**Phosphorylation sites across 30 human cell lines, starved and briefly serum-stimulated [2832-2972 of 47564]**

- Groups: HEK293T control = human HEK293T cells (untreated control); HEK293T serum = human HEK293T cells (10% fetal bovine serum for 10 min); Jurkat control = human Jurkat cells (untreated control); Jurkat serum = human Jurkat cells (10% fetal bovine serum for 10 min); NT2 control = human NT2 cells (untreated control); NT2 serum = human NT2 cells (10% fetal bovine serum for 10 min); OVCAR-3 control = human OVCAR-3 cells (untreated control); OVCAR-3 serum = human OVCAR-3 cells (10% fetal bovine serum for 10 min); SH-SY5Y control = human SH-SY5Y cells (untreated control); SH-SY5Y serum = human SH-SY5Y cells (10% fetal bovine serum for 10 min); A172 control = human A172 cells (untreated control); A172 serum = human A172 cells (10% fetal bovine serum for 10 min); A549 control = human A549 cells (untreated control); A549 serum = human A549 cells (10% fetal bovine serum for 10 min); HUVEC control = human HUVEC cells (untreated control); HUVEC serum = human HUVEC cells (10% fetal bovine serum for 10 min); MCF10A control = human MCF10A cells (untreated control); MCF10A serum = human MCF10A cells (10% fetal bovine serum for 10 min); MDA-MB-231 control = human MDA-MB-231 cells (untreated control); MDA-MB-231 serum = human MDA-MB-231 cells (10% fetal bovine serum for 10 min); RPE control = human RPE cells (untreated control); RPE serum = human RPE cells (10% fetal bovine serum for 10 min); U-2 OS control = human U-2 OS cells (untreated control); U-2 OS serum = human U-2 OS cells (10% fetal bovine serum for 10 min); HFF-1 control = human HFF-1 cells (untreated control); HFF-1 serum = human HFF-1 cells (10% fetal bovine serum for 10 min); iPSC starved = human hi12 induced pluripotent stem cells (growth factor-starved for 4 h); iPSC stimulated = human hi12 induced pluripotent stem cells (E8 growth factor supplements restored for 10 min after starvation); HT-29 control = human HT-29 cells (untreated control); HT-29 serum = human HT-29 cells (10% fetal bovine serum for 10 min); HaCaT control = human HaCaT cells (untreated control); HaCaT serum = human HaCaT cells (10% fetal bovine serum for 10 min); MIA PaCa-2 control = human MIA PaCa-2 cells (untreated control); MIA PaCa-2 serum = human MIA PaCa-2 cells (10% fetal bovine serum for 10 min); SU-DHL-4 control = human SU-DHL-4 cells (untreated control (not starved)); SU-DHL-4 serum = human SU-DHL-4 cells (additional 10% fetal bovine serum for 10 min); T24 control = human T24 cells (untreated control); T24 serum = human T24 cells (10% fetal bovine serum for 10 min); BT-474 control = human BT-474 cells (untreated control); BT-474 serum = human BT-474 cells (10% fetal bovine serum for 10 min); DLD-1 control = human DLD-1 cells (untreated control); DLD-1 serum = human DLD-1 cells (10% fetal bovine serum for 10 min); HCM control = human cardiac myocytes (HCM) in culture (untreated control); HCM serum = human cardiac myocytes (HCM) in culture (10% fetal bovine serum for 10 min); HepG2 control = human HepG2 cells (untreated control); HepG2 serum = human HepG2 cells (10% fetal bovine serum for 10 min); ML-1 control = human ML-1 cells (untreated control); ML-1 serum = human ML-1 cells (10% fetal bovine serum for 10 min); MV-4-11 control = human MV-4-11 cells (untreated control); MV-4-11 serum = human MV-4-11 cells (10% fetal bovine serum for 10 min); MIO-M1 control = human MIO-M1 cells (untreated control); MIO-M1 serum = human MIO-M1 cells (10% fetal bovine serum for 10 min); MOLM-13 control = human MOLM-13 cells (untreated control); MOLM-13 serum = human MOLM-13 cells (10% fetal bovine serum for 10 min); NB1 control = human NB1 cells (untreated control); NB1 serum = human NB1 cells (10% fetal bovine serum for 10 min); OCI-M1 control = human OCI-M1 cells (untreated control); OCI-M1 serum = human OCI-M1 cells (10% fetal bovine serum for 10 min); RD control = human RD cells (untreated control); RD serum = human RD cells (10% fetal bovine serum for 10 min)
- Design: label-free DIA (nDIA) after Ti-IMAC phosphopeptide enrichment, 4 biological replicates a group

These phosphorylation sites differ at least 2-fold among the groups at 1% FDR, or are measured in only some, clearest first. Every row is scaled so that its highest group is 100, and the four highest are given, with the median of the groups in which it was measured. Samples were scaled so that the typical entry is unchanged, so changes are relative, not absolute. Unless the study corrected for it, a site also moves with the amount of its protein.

gene	site	accession	description	levels
DLG1	S687	Q12959	Disks large homolog 1	SH-SY5Y serum (100), HaCaT control (96), HaCaT serum (85), A172 control (81), median of 60 (22)
ARHGAP17	T793	Q68EM7	Rho GTPase-activating protein 17	ML-1 control (100), T24 control (87), ML-1 serum (80), A172 control (74), median of 56 (9)
MIA3	S1706	Q5JRA6	Transport and Golgi organization protein 1 homolog	HCM control (100), HepG2 control (56), HepG2 serum (56), HCM serum (51), median of 54 (4)
ZNF219	S16	Q9P2Y4	Zinc finger protein 219	HepG2 control (100), HepG2 serum (100), iPSC starved (69), iPSC stimulated (68), median of 42 (10)
NRIP1	S564	P48552	Nuclear receptor-interacting protein 1	HepG2 serum (100), HepG2 control (97), NB1 control (56), NB1 serum (56), median of 50 (11)
STAT5A	S780	P42229	Signal transducer and activator of transcription 5A	OCI-M1 serum (100), OCI-M1 control (97), MOLM-13 serum (35), MOLM-13 control (35), median of 44 (2)
CRTC2	S460	Q53ET0	CREB-regulated transcription coactivator 2	NB1 control (100), BT-474 serum (69), OVCAR-3 serum (64), NB1 serum (59), median of 26 (22)
RACGAP1	Y241	Q9H0H5	Rac GTPase-activating protein 1	NT2 serum (100), NB1 control (70), HaCaT control (57), RD serum (54), median of 54 (15)
KCTD15	S38	Q96SI1	BTB/POZ domain-containing protein KCTD15	SH-SY5Y control (100), SH-SY5Y serum (72), BT-474 control (65), BT-474 serum (57), median of 50 (3)
ERRFI1	T127	Q9UJM3	ERBB receptor feedback inhibitor 1	HepG2 serum (100), ML-1 serum (77), MIA PaCa-2 serum (71), MIA PaCa-2 control (55), median of 32 (17)
PCDH18	S869	Q9HCL0	Protocadherin-18	HCM control (100), MIO-M1 control (99), HCM serum (97), MIO-M1 serum (90), median of 22 (9)
LARP1	T303	Q6PKG0	La-related protein 1	RPE serum (100), ML-1 serum (90), MCF10A serum (69), HCM serum (61), median of 52 (21)
PRR11	S355	Q96HE9	Proline-rich protein 11	BT-474 control (100), NT2 control (67), NT2 serum (64), MDA-MB-231 control (47), median of 42 (16)
ZMYM4	S242	Q5VZL5	Zinc finger MYM-type protein 4	MV-4-11 control (100), MV-4-11 serum (77), T24 serum (61), T24 control (53), median of 52 (6)
CTDSPL2	S9	Q05D32	CTD small phosphatase-like protein 2	T24 serum (100), HCM serum (75), OCI-M1 serum (74), MIO-M1 serum (74), median of 60 (12)
TESPA1	S311	A2RU30	Protein TESPA1	SU-DHL-4 control (100), SU-DHL-4 serum (77), OCI-M1 serum (42), OCI-M1 control (39), median of 12 (<1)
ATP2B2	S1242	Q01814	Plasma membrane calcium-transporting ATPase 2	A549 control (100), A549 serum (95), HFF-1 control (46), HFF-1 serum (43), median of 40 (11)
FANCD2	S592	Q9BXW9	Fanconi anemia group D2 protein	NT2 control (100), T24 serum (62), SU-DHL-4 control (60), HaCaT control (55), median of 42 (6)
TTC28	S2108	Q96AY4	Tetratricopeptide repeat protein 28	MV-4-11 serum (100), MV-4-11 control (93), NB1 serum (74), NB1 control (62), median of 42 (24)
MEF2C	S228	Q06413	Myocyte-specific enhancer factor 2C	SU-DHL-4 control (100), SU-DHL-4 serum (91), MV-4-11 control (76), MV-4-11 serum (76), median of 24 (5)
TMED8	S153	Q6PL24	Protein TMED8	SU-DHL-4 control (100), SU-DHL-4 serum (85), MV-4-11 serum (65), MV-4-11 control (62), median of 50 (3)
EZR	S535	P15311	Ezrin	RPE serum (100), OVCAR-3 serum (83), HFF-1 serum (72), HaCaT serum (59), median of 56 (17)
ZNF217	S974	O75362	Zinc finger protein 217	MIA PaCa-2 serum (100), ML-1 serum (43), DLD-1 serum (42), A172 serum (33), median of 38 (6)
MACF1	S4496	Q9UPN3	Microtubule-actin cross-linking factor 1, isoforms 1/2/3/4/5	T24 control (100), iPSC starved (96), NT2 control (93), MIA PaCa-2 serum (93), median of 58 (32)
MAP1B	S1965	P46821	Microtubule-associated protein 1B	A172 serum (100), A172 control (93), MIO-M1 serum (74), A549 serum (73), median of 44 (37)
SDAD1	S585	Q9NVU7	Protein SDA1 homolog	iPSC stimulated (100), U-2 OS serum (89), Jurkat serum (59), U-2 OS control (59), median of 58 (22)
GMIP	S425	Q9P107	GEM-interacting protein	MV-4-11 control (100), MV-4-11 serum (97), OCI-M1 serum (49), MOLM-13 serum (46), median of 38 (3)
MAP1B	S1389	P46821	Microtubule-associated protein 1B	HUVEC serum (100), NB1 serum (99), NB1 control (94), HFF-1 serum (89), median of 42 (31)
DNAJC30	S39	Q96LL9	DnaJ homolog subfamily C member 30, mitochondrial	BT-474 control (100), BT-474 serum (71), ML-1 serum (45), HCM serum (35), median of 32 (10)
PALM	S162	O75781	Paralemmin-1	SH-SY5Y control (100), NB1 control (72), HCM control (67), NB1 serum (63), median of 28 (14)
RNF135	S184	Q8IUD6	E3 ubiquitin-protein ligase RNF135	A172 serum (100), A172 control (76), HFF-1 serum (68), HCM serum (45), median of 46 (7)
SMARCD2	S203	Q92925	SWI/SNF-related matrix-associated actin-dependent regulator of chromatin subfamily D member 2	MV-4-11 serum (100), MV-4-11 control (95), SU-DHL-4 control (95), MOLM-13 serum (82), median of 54 (50)
PHKA2	S978	P46019	Phosphorylase b kinase regulatory subunit alpha, liver isoform	SU-DHL-4 control (100), HepG2 serum (73), HepG2 control (70), HT-29 control (42), median of 40 (15)
DAXX	S688	Q9UER7	Death domain-associated protein 6	SU-DHL-4 control (100), MV-4-11 serum (88), SU-DHL-4 serum (79), MV-4-11 control (76), median of 50 (36)
GAB2	S623	Q9UQC2	GRB2-associated-binding protein 2	SH-SY5Y serum (100), SH-SY5Y control (85), A172 serum (82), OCI-M1 serum (74), median of 52 (19)
PSPC1	T487	Q8WXF1	Paraspeckle component 1	MCF10A serum (100), MCF10A control (67), MIO-M1 serum (64), A172 serum (61), median of 44 (24)
SPTAN1	S572	Q13813	Spectrin alpha chain, non-erythrocytic 1	HCM control (100), HCM serum (95), HUVEC control (36), MIO-M1 control (30), median of 46 (4)
ARHGAP21	S1713	Q5T5U3	Rho GTPase-activating protein 21	HaCaT serum (100), T24 serum (77), HCM serum (66), MDA-MB-231 control (55), median of 48 (9)
GPAT3	S68	Q53EU6	Glycerol-3-phosphate acyltransferase 3	Jurkat control (100), ML-1 serum (89), Jurkat serum (88), MIA PaCa-2 serum (53), median of 48 (6)
MAP3K21	S528	Q5TCX8	Mitogen-activated protein kinase kinase kinase 21	A549 control (100), MCF10A control (90), A549 serum (83), HEK293T control (73), median of 38 (23)
BCAR3	S317	O75815	Breast cancer anti-estrogen resistance protein 3	HaCaT control (100), HT-29 control (89), HT-29 serum (87), HaCaT serum (72), median of 42 (22)
STK10	S485	O94804	Serine/threonine-protein kinase 10	MV-4-11 serum (100), SU-DHL-4 serum (91), SU-DHL-4 control (78), MCF10A control (68), median of 34 (9)
RFX7	S455	Q2KHR2	DNA-binding protein RFX7	HEK293T control (100), iPSC starved (92), NB1 control (91), HEK293T serum (88), median of 48 (28)
BCAR3	S370	O75815	Breast cancer anti-estrogen resistance protein 3	HT-29 control (100), HaCaT control (97), HT-29 serum (95), HaCaT serum (90), median of 52 (28)
ZNF629	S616	Q9UEG4	Zinc finger protein 629	MV-4-11 control (100), HEK293T control (93), MV-4-11 serum (82), BT-474 serum (69), median of 56 (10)
CSNK1E	S389	P49674	Casein kinase I isoform epsilon	HEK293T control (100), HEK293T serum (66), NT2 control (50), NB1 control (48), median of 54 (11)
CDK13	T1147	Q14004	Cyclin-dependent kinase 13	SU-DHL-4 control (100), SU-DHL-4 serum (93), HaCaT control (56), MIA PaCa-2 serum (46), median of 38 (3)
PHF20	S488	Q9BVI0	PHD finger protein 20	Jurkat control (100), SU-DHL-4 control (99), SU-DHL-4 serum (98), NT2 control (89), median of 40 (4)
SOWAHC	T479	Q53LP3	Ankyrin repeat domain-containing protein SOWAHC	HFF-1 serum (100), HCM serum (91), HFF-1 control (74), HCM control (47), median of 38 (2)
REXO4	S96	Q9GZR2	RNA exonuclease 4	HEK293T control (100), HEK293T serum (70), OVCAR-3 control (69), OVCAR-3 serum (65), median of 38 (13)
PICALM	S359	Q13492	Phosphatidylinositol-binding clathrin assembly protein	HUVEC serum (100), HUVEC control (98), RPE control (56), HCM control (51), median of 58 (13)
GIT1	S592	Q9Y2X7	ARF GTPase-activating protein GIT1	A172 serum (100), RPE serum (97), A172 control (75), MCF10A serum (68), median of 58 (22)
CDC42EP2	T137	O14613	Cdc42 effector protein 2	HFF-1 serum (100), HUVEC serum (79), U-2 OS serum (39), HUVEC control (38), median of 30 (10)
ARAP1	S207	Q96P48	Arf-GAP with Rho-GAP domain, ANK repeat and PH domain-containing protein 1	OCI-M1 control (100), OCI-M1 serum (85), SU-DHL-4 serum (60), SU-DHL-4 control (59), median of 54 (8)
RBBP8	T315	Q99708	DNA endonuclease RBBP8	SU-DHL-4 control (100), SU-DHL-4 serum (92), HaCaT control (77), HaCaT serum (76), median of 60 (14)
MYO1E	S980	Q12965	Unconventional myosin-Ie	A549 control (100), A549 serum (74), HCM serum (72), ML-1 serum (64), median of 56 (5)
RUNX1T1	T592	Q06455	Protein CBFA2T1	HFF-1 control (100), MIO-M1 control (77), iPSC stimulated (74), iPSC starved (73), median of 24 (19)
BRCA1	S434	P38398	Breast cancer type 1 susceptibility protein	SU-DHL-4 serum (100), SU-DHL-4 control (75), MV-4-11 control (58), MV-4-11 serum (53), median of 40 (11)
SAFB2	S787	Q14151	Scaffold attachment factor B2	SH-SY5Y serum (100), NT2 serum (98), SH-SY5Y control (77), RD control (71), median of 56 (14)
CLASRP	S501	Q8N2M8	CLK4-associating serine/arginine rich protein	SU-DHL-4 control (100), SU-DHL-4 serum (70), HepG2 serum (30), MOLM-13 serum (24), median of 18 (12)
IQSEC1	S925	Q6DN90	IQ motif and SEC7 domain-containing protein 1	NB1 control (100), NB1 serum (89), HFF-1 control (80), A172 serum (69), median of 56 (13)
MTSS2	S601	Q765P7	Protein MTSS 2	HFF-1 serum (100), MIO-M1 serum (65), A172 serum (60), HepG2 serum (41), median of 58 (9)
CAMSAP2	T426	Q08AD1	Calmodulin-regulated spectrin-associated protein 2	NB1 control (100), NB1 serum (60), SH-SY5Y serum (48), A172 control (47), median of 50 (4)
HNRNPM	S701	P52272	Heterogeneous nuclear ribonucleoprotein M	SU-DHL-4 serum (100), SU-DHL-4 control (90), Jurkat control (57), MIA PaCa-2 serum (55), median of 56 (8)
CADPS2	S58	Q86UW7	Calcium-dependent secretion activator 2	HepG2 control (100), HepG2 serum (88), HUVEC control (79), MIO-M1 serum (72), median of 40 (6)
MZF1	S111	P28698	Myeloid zinc finger 1	HT-29 serum (100), HT-29 control (89), MV-4-11 serum (28), MCF10A control (19), median of 48 (6)
JMJD1C	S2007	Q15652	Probable JmjC domain-containing histone demethylation protein 2C	iPSC stimulated (100), iPSC starved (76), MOLM-13 serum (73), MOLM-13 control (72), median of 44 (23)
LMO7	S263	Q8WWI1	LIM domain only protein 7	HFF-1 control (100), RPE control (50), HFF-1 serum (41), RPE serum (29), median of 28 (4)
DEK	S51	P35659	Protein DEK	T24 control (100), T24 serum (86), HaCaT serum (80), HaCaT control (76), median of 54 (6)
FHIP2B	S736	Q86V87	FHF complex subunit HOOK-interacting protein 2B	OVCAR-3 control (100), OVCAR-3 serum (72), HT-29 serum (43), HT-29 control (37), median of 34 (4)
PLEKHA5	S855	Q9HAU0	Pleckstrin homology domain-containing family A member 5	HFF-1 control (100), HFF-1 serum (80), NT2 control (74), MCF10A control (67), median of 56 (22)
ZNF395	S468	Q9H8N7	Zinc finger protein 395	MOLM-13 serum (100), MOLM-13 control (94), MV-4-11 serum (65), MCF10A control (37), median of 44 (6)
EPB41L1	T550	Q9H4G0	Band 4.1-like protein 1	HaCaT control (100), HaCaT serum (45), A549 control (25), HT-29 control (22), median of 52 (5)
PPP1R13L	S332	Q8WUF5	RelA-associated inhibitor	HaCaT serum (100), HaCaT control (86), T24 control (65), HUVEC serum (61), median of 60 (11)
ARHGAP12	S451	Q8IWW6	Rho GTPase-activating protein 12	HT-29 serum (100), HT-29 control (83), HCM serum (55), A549 serum (50), median of 50 (9)
USP42	S1219	Q9H9J4	Ubiquitin carboxyl-terminal hydrolase 42	Jurkat serum (100), Jurkat control (82), NT2 serum (28), U-2 OS serum (24), median of 46 (6)
SPAG9	T276	O60271	C-Jun-amino-terminal kinase-interacting protein 4	HepG2 serum (100), HepG2 control (95), NB1 control (88), NB1 serum (85), median of 40 (30)
LYSMD2	S24	Q8IV50	LysM and putative peptidoglycan-binding domain-containing protein 2	HaCaT control (100), A549 control (84), HaCaT serum (77), A549 serum (76), median of 58 (31)
MYO18A	S116	Q92614	Unconventional myosin-XVIIIa	HepG2 serum (100), HepG2 control (90), A549 control (81), A549 serum (68), median of 50 (5)
EIF3B	S119	P55884	Eukaryotic translation initiation factor 3 subunit B	OVCAR-3 control (100), OVCAR-3 serum (91), SU-DHL-4 serum (71), SH-SY5Y control (69), median of 60 (18)
PGBD3	S86	Q8N328	PiggyBac transposable element-derived protein 3	RPE control (100), RPE serum (95), HUVEC serum (48), MIA PaCa-2 control (42), median of 46 (2)
CHAMP1	S675	Q96JM3	Chromosome alignment-maintaining phosphoprotein 1	SH-SY5Y control (100), HEK293T control (89), NT2 control (89), SU-DHL-4 control (84), median of 60 (25)
KRT8	S330	P05787	Keratin, type II cytoskeletal 8	A549 control (100), A549 serum (95), OVCAR-3 control (83), HT-29 control (79), median of 36 (22)
R3HDM1	S187	Q15032	R3H domain-containing protein 1	Jurkat serum (100), Jurkat control (82), OCI-M1 control (37), OCI-M1 serum (32), median of 56 (11)
WNK1	S167	Q9H4A3	Serine/threonine-protein kinase WNK1	MIO-M1 serum (100), ML-1 serum (67), MIA PaCa-2 serum (67), HFF-1 serum (59), median of 58 (16)
CHCHD6	S13	Q9BRQ6	MICOS complex subunit MIC25	MCF10A control (100), MCF10A serum (84), ML-1 serum (26), ML-1 control (18), median of 46 (1)
CAMKK1	S74	Q8N5S9	Calcium/calmodulin-dependent protein kinase kinase 1	MCF10A control (100), MCF10A serum (97), MIO-M1 serum (84), HEK293T serum (75), median of 56 (8)
TBCB	S110	Q99426	Tubulin-folding cofactor B	SU-DHL-4 serum (100), SU-DHL-4 control (88), U-2 OS control (68), U-2 OS serum (65), median of 60 (11)
NACA	S1135	E9PAV3	Nascent polypeptide-associated complex subunit alpha, muscle-specific form	RD serum (100), RD control (100), NB1 serum (22), NB1 control (21), median of 42 (<1)
THOC2	S1516	Q8NI27	THO complex subunit 2	SU-DHL-4 control (100), SU-DHL-4 serum (83), MIA PaCa-2 serum (47), MIA PaCa-2 control (44), median of 54 (4)
KIF24	S102	Q5T7B8	Kinesin-like protein KIF24	OVCAR-3 control (100), U-2 OS control (76), OVCAR-3 serum (65), U-2 OS serum (40), median of 30 (9)
PTPN14	S620	Q15678	Tyrosine-protein phosphatase non-receptor type 14	HUVEC control (100), HUVEC serum (91), RPE control (82), A172 serum (77), median of 48 (19)
SQSTM1	S207	Q13501	Sequestosome-1	A172 serum (100), A172 control (88), OCI-M1 serum (50), OCI-M1 control (47), median of 60 (9)
MYH10	T1203	P35580	Myosin-10	iPSC stimulated (100), iPSC starved (84), NT2 serum (14), NT2 control (7), median of 36 (<1)
C6orf47	S90	O95873	Uncharacterized protein C6orf47	HCM serum (100), HCM control (100), MIO-M1 serum (63), BT-474 control (36), median of 36 (8)
FLNB	S2107	O75369	Filamin-B	HUVEC control (100), MCF10A control (77), HUVEC serum (77), MCF10A serum (74), median of 54 (6)
SMG9	S53	Q9H0W8	Nonsense-mediated mRNA decay factor SMG9	MIA PaCa-2 control (100), T24 serum (97), MIA PaCa-2 serum (96), T24 control (64), median of 56 (6)
CAMSAP3	S769	Q9P1Y5	Calmodulin-regulated spectrin-associated protein 3	HT-29 control (100), HT-29 serum (80), HepG2 control (54), HepG2 serum (34), median of 36 (7)
BRSK1	S413	Q8TDC3	Serine/threonine-protein kinase BRSK1	SH-SY5Y serum (100), SH-SY5Y control (89), NB1 control (58), NB1 serum (38), median of 42 (4)
ABI2	S216	Q9NYB9	Abl interactor 2	NB1 control (100), NB1 serum (87), SH-SY5Y serum (66), SH-SY5Y control (53), median of 58 (22)
TRAFD1	S470	O14545	TRAF-type zinc finger domain-containing protein 1	MV-4-11 serum (100), MV-4-11 control (97), OVCAR-3 serum (74), OVCAR-3 control (61), median of 54 (7)
SPECC1	S112	Q5M775	Cytospin-B	RPE serum (100), A549 control (63), MIO-M1 control (63), ML-1 control (59), median of 46 (9)
ERBB2	S1107	P04626	Receptor tyrosine-protein kinase erbB-2	BT-474 serum (100), BT-474 control (96), iPSC stimulated (7), iPSC starved (6), median of 46 (1)
UBXN6	T78	Q9BZV1	UBX domain-containing protein 6	HCM control (100), HFF-1 control (96), HCM serum (91), HFF-1 serum (65), median of 30 (6)
AFDN	T1815	P55196	Afadin	OVCAR-3 control (100), OVCAR-3 serum (50), MIO-M1 serum (32), RPE serum (29), median of 48 (3)
AFDN	S1501	P55196	Afadin	HepG2 control (100), MCF10A control (96), HT-29 serum (63), HepG2 serum (61), median of 56 (15)
TP53BP1	S580	Q12888	TP53-binding protein 1	U-2 OS serum (100), U-2 OS control (69), ML-1 control (50), RD serum (48), median of 60 (20)
MXRA8	S423	Q9BRK3	Matrix remodeling-associated protein 8	HCM control (100), HCM serum (81), HFF-1 control (60), ML-1 control (54), median of 20 (6)
PLEKHO2	S439	Q8TD55	Pleckstrin homology domain-containing family O member 2	HFF-1 control (100), HFF-1 serum (42), HUVEC control (18), RPE control (17), median of 52 (3)
LAMTOR1	S98	Q6IAA8	Ragulator complex protein LAMTOR1	A172 serum (100), MIO-M1 control (93), MIO-M1 serum (90), A172 control (84), median of 52 (27)
SPAG9	S238	O60271	C-Jun-amino-terminal kinase-interacting protein 4	HEK293T control (100), MIA PaCa-2 control (95), HEK293T serum (83), MIA PaCa-2 serum (75), median of 46 (25)
TRIP4	T327	Q15650	Activating signal cointegrator 1	HCM control (100), HCM serum (65), HFF-1 serum (53), HFF-1 control (52), median of 16 (3)
PACS1	S320	Q6VY07	Phosphofurin acidic cluster sorting protein 1	HCM serum (100), MIO-M1 serum (60), ML-1 serum (56), MCF10A serum (39), median of 52 (4)
MKI67	S3041	P46013	Proliferation marker protein Ki-67	DLD-1 serum (100), HaCaT serum (54), U-2 OS serum (47), OVCAR-3 serum (42), median of 50 (12)
CHAF1A	S772	Q13111	Chromatin assembly factor 1 subunit A	iPSC stimulated (100), HEK293T serum (99), HEK293T control (98), iPSC starved (98), median of 60 (32)
TANC1	S1513	Q9C0D5	Protein TANC1	ML-1 control (100), ML-1 serum (46), SH-SY5Y control (23), NB1 control (18), median of 36 (4)
GIGYF1	S148	O75420	GRB10-interacting GYF protein 1	iPSC stimulated (100), iPSC starved (98), OCI-M1 control (56), OCI-M1 serum (52), median of 56 (17)
PHLDB1	S461	Q86UU1	Pleckstrin homology-like domain family B member 1	HFF-1 control (100), RPE control (63), HFF-1 serum (63), MIO-M1 control (44), median of 56 (10)
IQGAP3	T1415	Q86VI3	Ras GTPase-activating-like protein IQGAP3	T24 control (100), A172 serum (95), MDA-MB-231 control (93), A172 control (82), median of 54 (13)
SVIL	S1120	O95425	Supervillin	HaCaT control (100), MDA-MB-231 control (54), HaCaT serum (42), DLD-1 control (36), median of 56 (12)
MDFIC	S140	Q9P1T7	MyoD family inhibitor domain-containing protein	HFF-1 serum (100), HCM serum (78), ML-1 serum (65), HFF-1 control (52), median of 24 (11)
DNMBP	S1379	Q6XZF7	Dynamin-binding protein	HCM control (100), RPE serum (94), HCM serum (82), HUVEC serum (69), median of 48 (24)
MAP3K6	S964	O95382	Mitogen-activated protein kinase kinase kinase 6	MCF10A serum (100), HCM serum (56), MCF10A control (52), HCM control (49), median of 36 (4)
IVNS1ABP	S277	Q9Y6Y0	Influenza virus NS1A-binding protein	NB1 serum (100), NB1 control (89), OCI-M1 control (64), OCI-M1 serum (63), median of 56 (6)
MTMR14	S530	Q8NCE2	Phosphatidylinositol-3,5-bisphosphate 3-phosphatase MTMR14	HCM serum (100), OCI-M1 serum (67), BT-474 serum (63), NB1 serum (49), median of 58 (15)
SP2	T55	Q02086	Transcription factor Sp2	SU-DHL-4 control (100), NB1 control (85), NB1 serum (82), SU-DHL-4 serum (61), median of 60 (13)
ZMYM4	S1241	Q5VZL5	Zinc finger MYM-type protein 4	NT2 control (100), SH-SY5Y control (82), HEK293T control (77), SU-DHL-4 control (73), median of 58 (11)
MDH1	S333	P40925	Malate dehydrogenase, cytoplasmic	MOLM-13 serum (100), MOLM-13 control (90), SU-DHL-4 serum (55), MIA PaCa-2 control (46), median of 44 (7)
R3HCC1	S236	Q9Y3T6	R3H and coiled-coil domain-containing protein 1	DLD-1 control (100), HFF-1 control (81), HEK293T control (69), HUVEC control (67), median of 58 (28)
BCL9	S878	O00512	B-cell CLL/lymphoma 9 protein	SH-SY5Y control (100), NB1 control (90), SH-SY5Y serum (72), NT2 control (69), median of 52 (4)
DEPTOR	S265	Q8TB45	DEP domain-containing mTOR-interacting protein	ML-1 control (100), ML-1 serum (71), HT-29 serum (68), HT-29 control (58), median of 40 (7)
ASPM	S3235	Q8IZT6	Abnormal spindle-like microcephaly-associated protein	BT-474 serum (100), BT-474 control (75), T24 control (45), DLD-1 control (45), median of 44 (15)
FMNL1	S1031	O95466	Formin-like protein 1	SU-DHL-4 control (100), SU-DHL-4 serum (90), Jurkat control (86), MDA-MB-231 control (77), median of 44 (5)
SPECC1	S810	Q5M775	Cytospin-B	RPE control (100), RPE serum (86), A549 control (64), A549 serum (62), median of 36 (25)
SEPTIN1	S320	Q8WYJ6	Septin-1	SU-DHL-4 control (100), SU-DHL-4 serum (93), Jurkat serum (3), MV-4-11 serum (1), median of 8 (1)
ERF	S531	P50548	ETS domain-containing transcription factor ERF	MIO-M1 serum (100), RPE serum (87), U-2 OS serum (72), ML-1 serum (59), median of 58 (18)
VIM	S438	P08670	Vimentin	HFF-1 control (100), HFF-1 serum (61), HCM control (43), MIO-M1 control (40), median of 38 (7)
NAV2	S481	Q8IVL1	Neuron navigator 2	MIO-M1 control (100), MDA-MB-231 control (73), NT2 control (72), HUVEC control (69), median of 32 (48)
PHLDB2	S242	Q86SQ0	Pleckstrin homology-like domain family B member 2	HFF-1 serum (100), A172 serum (99), HCM serum (96), RD serum (77), median of 44 (28)
PLCH1	S1307	Q4KWH8	1-phosphatidylinositol 4,5-bisphosphate phosphodiesterase eta-1	NT2 control (100), NT2 serum (81), A549 control (67), A549 serum (57), median of 38 (3)
FLNA	S2180	P21333	Filamin-A	HUVEC control (100), HUVEC serum (95), HFF-1 control (62), HFF-1 serum (49), median of 58 (6)